== Phosphotyrosine sites in human MV4-11 leukemia cells treated with two doses of midostaurin ==

MV4-11 is a human acute monocytic leukemia cell line whose growth depends on signalling from the receptor tyrosine kinase FLT3. Midostaurin is a multi-kinase inhibitor, approved for FLT3-mutant acute myeloid leukemia, that also inhibits protein kinase C and other kinases. Cells were treated with vehicle, 100 nM or 10 µM midostaurin, and tyrosine-phosphorylated peptides were enriched with an anti-phosphotyrosine antibody before label-free mass spectrometry.

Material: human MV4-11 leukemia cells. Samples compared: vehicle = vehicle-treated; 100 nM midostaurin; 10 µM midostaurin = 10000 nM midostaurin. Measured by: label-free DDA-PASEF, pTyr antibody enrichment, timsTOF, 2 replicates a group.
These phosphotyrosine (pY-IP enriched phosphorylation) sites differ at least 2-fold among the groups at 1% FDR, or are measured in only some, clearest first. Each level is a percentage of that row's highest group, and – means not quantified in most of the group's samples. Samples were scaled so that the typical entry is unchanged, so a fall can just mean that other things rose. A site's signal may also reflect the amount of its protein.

  CBL Y674 [P22681] [vehicle = 100, 100 nM midostaurin = 7, 10 µM midostaurin = 6]
  STAT5B Y699 [P51692] [vehicle = 100, 100 nM midostaurin = 9, 10 µM midostaurin = 12]
  GAB2 Y476 [Q9UQC2] [vehicle = 100, 100 nM midostaurin = 9, 10 µM midostaurin = 8]
  MAPK1 Y187 [P28482] [vehicle = 100, 100 nM midostaurin = 13, 10 µM midostaurin = 11]
  PRKCD Y313 [Q05655] [vehicle = 37, 100 nM midostaurin = 15, 10 µM midostaurin = 100]
  MAPK7 Y221 [Q13164] [vehicle = 32, 100 nM midostaurin = 21, 10 µM midostaurin = 100]
  SHC1 Y427 [P29353] [vehicle = 100, 100 nM midostaurin = 21, 10 µM midostaurin = 22]
  PIK3AP1 Y694 [Q6ZUJ8] [vehicle = 100, 100 nM midostaurin = 35, 10 µM midostaurin = 23]

Sites on proteins downstream of FLT3, including STAT5B Y699, the adaptors GAB2 and SHC1, CBL and the activation-loop tyrosine Y187 of ERK2 (MAPK1), fall sharply already at 100 nM, consistent with blockade of FLT3 signalling. In contrast, PRKCD Y313 and the MAPK7 activation-loop site Y221 are highest at 10 µM, which may reflect additional kinases hit at the high dose. Site intensities are not corrected for changes in total protein levels.